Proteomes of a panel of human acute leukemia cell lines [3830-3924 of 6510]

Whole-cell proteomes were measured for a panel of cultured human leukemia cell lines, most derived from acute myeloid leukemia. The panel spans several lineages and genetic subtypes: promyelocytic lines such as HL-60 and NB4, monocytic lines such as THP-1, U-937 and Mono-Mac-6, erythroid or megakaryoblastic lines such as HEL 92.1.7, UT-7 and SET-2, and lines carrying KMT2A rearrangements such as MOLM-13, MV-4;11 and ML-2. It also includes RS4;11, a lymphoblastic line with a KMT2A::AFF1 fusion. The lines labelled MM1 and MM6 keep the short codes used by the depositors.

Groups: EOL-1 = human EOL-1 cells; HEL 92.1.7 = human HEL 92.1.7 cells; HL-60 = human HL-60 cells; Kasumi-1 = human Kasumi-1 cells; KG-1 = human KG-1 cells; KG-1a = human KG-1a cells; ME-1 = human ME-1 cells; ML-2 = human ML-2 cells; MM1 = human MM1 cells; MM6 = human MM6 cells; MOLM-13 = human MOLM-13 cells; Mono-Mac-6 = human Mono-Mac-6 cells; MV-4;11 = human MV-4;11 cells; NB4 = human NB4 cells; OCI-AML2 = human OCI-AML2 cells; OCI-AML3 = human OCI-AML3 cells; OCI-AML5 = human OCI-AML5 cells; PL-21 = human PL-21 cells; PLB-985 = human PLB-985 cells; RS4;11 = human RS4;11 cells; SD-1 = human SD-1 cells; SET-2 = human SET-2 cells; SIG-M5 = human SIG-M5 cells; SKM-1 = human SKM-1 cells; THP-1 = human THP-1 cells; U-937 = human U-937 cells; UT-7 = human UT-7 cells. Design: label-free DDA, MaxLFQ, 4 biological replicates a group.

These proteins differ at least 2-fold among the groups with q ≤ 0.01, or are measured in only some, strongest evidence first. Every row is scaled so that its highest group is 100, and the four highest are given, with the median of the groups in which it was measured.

gene	accession	name	levels
SNW1	Q13573	SNW domain-containing protein 1	KG-1a (100), UT-7 (96), RS4;11 (96), OCI-AML2 (93), median of 27 (76)
DNTTIP2	Q5QJE6	Deoxynucleotidyltransferase terminal-interacting protein 2	HEL 92.1.7 (100), SIG-M5 (87), PLB-985 (82), OCI-AML5 (76), median of 27 (63)
FARSA	Q9Y285	Phenylalanine--tRNA ligase alpha subunit	KG-1 (100), HEL 92.1.7 (97), SIG-M5 (95), HL-60 (92), median of 27 (68)
COIL	P38432	Coilin	THP-1 (100), PLB-985 (98), PL-21 (96), HEL 92.1.7 (92), median of 27 (66)
HNRNPA3	P51991	Heterogeneous nuclear ribonucleoprotein A3	U-937 (100), HEL 92.1.7 (93), THP-1 (87), MV-4;11 (87), median of 27 (67)
RNF2	Q99496	E3 ubiquitin-protein ligase RING2	MM6 (100), KG-1a (95), HEL 92.1.7 (93), ME-1 (86), median of 27 (60)
COG2	Q14746	Conserved oligomeric Golgi complex subunit 2	HL-60 (100), ML-2 (93), THP-1 (91), NB4 (76), median of 27 (55)
NOP58	Q9Y2X3	Nucleolar protein 58	Kasumi-1 (100), HEL 92.1.7 (91), HL-60 (88), PLB-985 (87), median of 27 (67)
UNC45A	Q9H3U1	Protein unc-45 homolog A	HEL 92.1.7 (100), Mono-Mac-6 (94), U-937 (89), Kasumi-1 (85), median of 27 (66)
SNRPD1	P62314	Small nuclear ribonucleoprotein Sm D1	HL-60 (100), PLB-985 (85), SIG-M5 (77), HEL 92.1.7 (69), median of 27 (53)
FNTA	P49354	Protein farnesyltransferase/geranylgeranyltransferase type-1 subunit alpha	MM1 (100), RS4;11 (91), ME-1 (87), EOL-1 (85), median of 27 (69)
TMEM41B	Q5BJD5	Transmembrane protein 41B	Mono-Mac-6 (100), ME-1 (90), MM6 (90), Kasumi-1 (73), median of 27 (52)
SET	Q01105	Protein SET	RS4;11 (100), KG-1a (91), NB4 (87), Mono-Mac-6 (83), median of 27 (64)
POLR1C	O15160	DNA-directed RNA polymerases I and III subunit RPAC1	HL-60 (100), KG-1 (96), MOLM-13 (83), U-937 (80), median of 27 (63)
LYPLAL1	Q5VWZ2	Lysophospholipase-like protein 1	SKM-1 (100), SD-1 (90), SIG-M5 (84), KG-1 (79), median of 27 (57)
CEP97	Q8IW35	Centrosomal protein of 97 kDa	THP-1 (100), OCI-AML2 (79), ML-2 (74), SIG-M5 (54), median of 26 (39)
MARS1	P56192	Methionine--tRNA ligase, cytoplasmic	HL-60 (100), HEL 92.1.7 (87), NB4 (72), PLB-985 (70), median of 27 (60)
DCP1A	Q9NPI6	mRNA-decapping enzyme 1A	THP-1 (100), Mono-Mac-6 (97), MM6 (95), RS4;11 (92), median of 27 (67)
FCGR1A/FCGR1BP	P12314	High affinity immunoglobulin gamma Fc receptor I	MM1 (100), SKM-1 (94), THP-1 (90), ME-1 (65), median of 15 (50)
SFSWAP	Q12872	Splicing factor, suppressor of white-apricot homolog	NB4 (100), OCI-AML3 (89), SIG-M5 (88), HEL 92.1.7 (80), median of 27 (63)
REPS1	Q96D71	RalBP1-associated Eps domain-containing protein 1	RS4;11 (100), MM6 (96), EOL-1 (92), SKM-1 (80), median of 27 (65)
SP1	P08047	Transcription factor Sp1	RS4;11 (100), THP-1 (95), ML-2 (90), MV-4;11 (82), median of 27 (59)
EIF2S1	P05198	Eukaryotic translation initiation factor 2 subunit 1	U-937 (100), SIG-M5 (79), UT-7 (77), Mono-Mac-6 (77), median of 27 (61)
RAD23B	P54727	UV excision repair protein RAD23 homolog B	UT-7 (100), Mono-Mac-6 (90), KG-1a (86), SD-1 (84), median of 27 (65)
EWSR1	Q01844	RNA-binding protein EWS	KG-1a (100), OCI-AML2 (82), KG-1 (81), Kasumi-1 (80), median of 27 (63)
ANP32E	Q9BTT0	Acidic leucine-rich nuclear phosphoprotein 32 family member E	PL-21 (100), OCI-AML2 (84), SIG-M5 (80), HEL 92.1.7 (79), median of 27 (57)
MRPL53	Q96EL3	Large ribosomal subunit protein mL53	HL-60 (100), PL-21 (71), SIG-M5 (70), MM6 (69), median of 27 (53)
DHX29	Q7Z478	ATP-dependent RNA helicase DHX29	Kasumi-1 (100), KG-1 (90), KG-1a (87), SIG-M5 (81), median of 27 (64)
UBA2	Q9UBT2	SUMO-activating enzyme subunit 2	KG-1a (100), EOL-1 (97), UT-7 (87), MV-4;11 (84), median of 27 (61)
EMC8	O43402	ER membrane protein complex subunit 8	HL-60 (100), ML-2 (78), NB4 (78), KG-1 (77), median of 27 (56)
EMG1	Q92979	Ribosomal RNA small subunit methyltransferase NEP1	THP-1 (100), SIG-M5 (99), PL-21 (98), HEL 92.1.7 (92), median of 27 (70)
SDC2	P34741	Syndecan-2	OCI-AML3 (100), MOLM-13 (96), SIG-M5 (32), MV-4;11 (28), median of 9 (25)
UPF3B	Q9BZI7	Regulator of nonsense transcripts 3B	UT-7 (100), U-937 (87), RS4;11 (80), HEL 92.1.7 (77), median of 27 (58)
PSMD2	Q13200	26S proteasome non-ATPase regulatory subunit 2	SET-2 (100), Mono-Mac-6 (98), KG-1 (90), THP-1 (86), median of 27 (76)
HIGD2A	Q9BW72	HIG1 domain family member 2A, mitochondrial	HL-60 (100), SD-1 (83), ML-2 (66), MV-4;11 (39), median of 27 (30)
EMC4	Q5J8M3	ER membrane protein complex subunit 4	HL-60 (100), ML-2 (83), OCI-AML5 (67), KG-1a (67), median of 23 (50)
SAP30BP	Q9UHR5	SAP30-binding protein	KG-1a (100), Kasumi-1 (98), THP-1 (95), SET-2 (87), median of 27 (66)
UTP15	Q8TED0	U3 small nucleolar RNA-associated protein 15 homolog	HEL 92.1.7 (100), SD-1 (85), SIG-M5 (84), ME-1 (82), median of 27 (56)
MAP4K2	Q12851	Mitogen-activated protein kinase kinase kinase kinase 2	SD-1 (100), HEL 92.1.7 (100), SET-2 (98), OCI-AML2 (97), median of 22 (49)
PEX16	Q9Y5Y5	Peroxisomal membrane protein PEX16	HL-60 (100), SKM-1 (90), SD-1 (68), MM6 (67), median of 26 (49)
CLUH	O75153	Clustered mitochondria protein homolog	UT-7 (100), U-937 (95), SIG-M5 (93), OCI-AML2 (93), median of 27 (61)
PSME4	Q14997	Proteasome activator complex subunit 4	HEL 92.1.7 (100), UT-7 (88), OCI-AML5 (83), SIG-M5 (82), median of 27 (62)
RAB3GAP2	Q9H2M9	Rab3 GTPase-activating protein non-catalytic subunit	MM6 (100), THP-1 (95), Mono-Mac-6 (95), SIG-M5 (94), median of 27 (68)
RPS5	P46782	Small ribosomal subunit protein uS7	OCI-AML5 (100), UT-7 (94), MOLM-13 (86), Mono-Mac-6 (82), median of 27 (74)
EIF5B	O60841	Eukaryotic translation initiation factor 5B	U-937 (100), HEL 92.1.7 (87), SIG-M5 (73), HL-60 (67), median of 27 (59)
PRIM2	P49643	DNA primase large subunit	U-937 (100), OCI-AML2 (96), PL-21 (88), HL-60 (88), median of 27 (66)
FAM120A	Q9NZB2	Constitutive coactivator of PPAR-gamma-like protein 1	KG-1a (100), MV-4;11 (98), OCI-AML3 (97), SIG-M5 (92), median of 27 (72)
CTH	P32929	Cystathionine gamma-lyase	PL-21 (100), ME-1 (98), MOLM-13 (96), U-937 (73), median of 16 (28)
RBM6	P78332	RNA-binding protein 6	THP-1 (100), SKM-1 (92), MM6 (87), HEL 92.1.7 (87), median of 27 (75)
UTP14A	Q9BVJ6	U3 small nucleolar RNA-associated protein 14 homolog A	SIG-M5 (100), PLB-985 (93), HEL 92.1.7 (86), SD-1 (82), median of 27 (57)
KIF2A	O00139	Kinesin-like protein KIF2A	SIG-M5 (100), SD-1 (92), HEL 92.1.7 (88), KG-1a (88), median of 27 (62)
MRPL27	Q9P0M9	Large ribosomal subunit protein bL27m	HL-60 (100), PLB-985 (68), SD-1 (55), ML-2 (50), median of 27 (39)
CHUK	O15111	Inhibitor of nuclear factor kappa-B kinase subunit alpha	HL-60 (100), Mono-Mac-6 (94), MM6 (91), SKM-1 (81), median of 27 (48)
CDC27	P30260	Cell division cycle protein 27 homolog	UT-7 (100), HEL 92.1.7 (91), THP-1 (82), SET-2 (79), median of 27 (60)
PRKAB1	Q9Y478	5'-AMP-activated protein kinase subunit beta-1	UT-7 (100), SD-1 (69), HEL 92.1.7 (64), SET-2 (61), median of 27 (47)
COX8A	P10176	Cytochrome c oxidase subunit 8A, mitochondrial	MOLM-13 (100), MV-4;11 (99), HL-60 (96), SD-1 (89), median of 27 (51)
COASY	Q13057	Bifunctional coenzyme A synthase	OCI-AML2 (100), THP-1 (87), MV-4;11 (82), HL-60 (81), median of 27 (56)
IST1	P53990	IST1 homolog	SET-2 (100), Kasumi-1 (99), EOL-1 (97), SD-1 (93), median of 27 (62)
MSRB3	Q8IXL7	Methionine-R-sulfoxide reductase B3	PL-21 (100), ME-1 (84), PLB-985 (82), THP-1 (81), median of 10 (63)
HDLBP	Q00341	Vigilin	Mono-Mac-6 (100), MM6 (98), THP-1 (89), SIG-M5 (78), median of 27 (62)
BYSL	Q13895	Bystin	U-937 (100), EOL-1 (86), HEL 92.1.7 (84), SKM-1 (75), median of 27 (62)
SMC5	Q8IY18	Structural maintenance of chromosomes protein 5	RS4;11 (100), SD-1 (74), ML-2 (71), U-937 (69), median of 27 (54)
VPS45	Q9NRW7	Vacuolar protein sorting-associated protein 45	SET-2 (100), MM6 (94), THP-1 (90), OCI-AML3 (88), median of 26 (57)
TRIP4	Q15650	Activating signal cointegrator 1	SET-2 (100), MM6 (95), UT-7 (93), HEL 92.1.7 (83), median of 27 (72)
DUSP12	Q9UNI6	Dual specificity protein phosphatase 12	OCI-AML3 (100), PL-21 (98), OCI-AML5 (89), UT-7 (83), median of 27 (63)
TUT1	Q9H6E5	Speckle targeted PIP5K1A-regulated poly(A) polymerase	SET-2 (100), SKM-1 (74), UT-7 (62), KG-1a (62), median of 27 (37)
KPNA4	O00629	Importin subunit alpha-3	Mono-Mac-6 (100), MM6 (88), OCI-AML3 (74), MM1 (71), median of 27 (55)
UTP18	Q9Y5J1	U3 small nucleolar RNA-associated protein 18 homolog	HEL 92.1.7 (100), U-937 (98), SIG-M5 (92), PLB-985 (87), median of 27 (66)
MPHOSPH10	O00566	U3 small nucleolar ribonucleoprotein protein MPP10	SIG-M5 (100), U-937 (99), HEL 92.1.7 (95), Kasumi-1 (80), median of 27 (66)
OXA1L	Q15070	Mitochondrial inner membrane protein OXA1L	HL-60 (100), SD-1 (94), MM6 (75), OCI-AML5 (73), median of 27 (55)
TELO2	Q9Y4R8	Telomere length regulation protein TEL2 homolog	ML-2 (100), KG-1 (91), THP-1 (89), PL-21 (87), median of 27 (59)
TRIR	Q9BQ61	Telomerase RNA component interacting RNase	KG-1a (100), OCI-AML5 (99), UT-7 (89), U-937 (86), median of 27 (65)
RBBP6	Q7Z6E9	E3 ubiquitin-protein ligase RBBP6	UT-7 (100), MM6 (80), U-937 (73), RS4;11 (70), median of 27 (64)
CCDC22	O60826	Coiled-coil domain-containing protein 22	OCI-AML5 (100), MM1 (99), SKM-1 (96), HL-60 (90), median of 27 (73)
FUBP3	Q96I24	Far upstream element-binding protein 3	MM6 (100), Mono-Mac-6 (97), UT-7 (94), KG-1a (87), median of 27 (70)
MIS18BP1	Q6P0N0	Mis18-binding protein 1	ML-2 (100), HL-60 (89), U-937 (82), NB4 (78), median of 27 (57)
UTP3	Q9NQZ2	Something about silencing protein 10	SIG-M5 (100), HEL 92.1.7 (93), KG-1a (86), PLB-985 (80), median of 27 (62)
WDR11	Q9BZH6	WD repeat-containing protein 11	Kasumi-1 (100), MOLM-13 (91), ME-1 (84), SKM-1 (83), median of 27 (66)
UBL4A	P11441	Ubiquitin-like protein 4A	Mono-Mac-6 (100), OCI-AML5 (94), UT-7 (88), OCI-AML2 (80), median of 27 (62)
MAGOHB/MAGOH	Q96A72	Protein mago nashi homolog 2	UT-7 (100), U-937 (93), SD-1 (72), RS4;11 (70), median of 27 (57)
SUZ12	Q15022	Polycomb protein SUZ12	NB4 (100), RS4;11 (98), THP-1 (91), HL-60 (77), median of 27 (62)
PRRC1	Q96M27	Protein PRRC1	ME-1 (100), MV-4;11 (65), SKM-1 (63), EOL-1 (63), median of 27 (48)
NUP188	Q5SRE5	Nucleoporin NUP188	HL-60 (100), PLB-985 (64), ML-2 (62), KG-1 (61), median of 27 (50)
MYL6B	P14649	Myosin light chain 6B	NB4 (100), SET-2 (85), RS4;11 (75), SD-1 (69), median of 26 (50)
SRP72	O76094	Signal recognition particle subunit SRP72	THP-1 (100), Mono-Mac-6 (96), Kasumi-1 (95), MM6 (93), median of 27 (70)
ARFGAP2	Q8N6H7	ADP-ribosylation factor GTPase-activating protein 2	OCI-AML3 (100), MM6 (91), MM1 (86), Mono-Mac-6 (82), median of 27 (55)
H2AC18/H2AC20	Q6FI13	Histone H2A type 2-A	PLB-985 (100), NB4 (98), Kasumi-1 (94), KG-1a (94), median of 27 (73)
PDPK1/PDPK2P	O15530	3-phosphoinositide-dependent protein kinase 1	SD-1 (100), SKM-1 (87), OCI-AML2 (86), Mono-Mac-6 (82), median of 27 (67)
ERI1	Q8IV48	3'-5' exoribonuclease 1	UT-7 (100), SET-2 (83), MOLM-13 (83), KG-1a (82), median of 27 (61)
TP53I3	Q53FA7	Quinone oxidoreductase PIG3	SD-1 (100), KG-1a (57), OCI-AML3 (49), MM1 (49), median of 15 (41)
BRCC3	P46736	Lys-63-specific deubiquitinase BRCC36	Mono-Mac-6 (100), Kasumi-1 (87), SIG-M5 (83), ME-1 (82), median of 27 (63)
PDXDC1	Q6P996	Pyridoxal-dependent decarboxylase domain-containing protein 1	SKM-1 (100), ML-2 (97), PL-21 (89), SD-1 (86), median of 27 (60)
NUP160	Q12769	Nuclear pore complex protein Nup160	HL-60 (100), MM6 (65), ML-2 (57), MOLM-13 (57), median of 27 (50)
CDC23	Q9UJX2	Cell division cycle protein 23 homolog	ML-2 (100), MM6 (94), THP-1 (94), UT-7 (92), median of 27 (75)
RPL36	Q9Y3U8	Large ribosomal subunit protein eL36	SIG-M5 (100), SD-1 (98), HEL 92.1.7 (90), Kasumi-1 (86), median of 27 (64)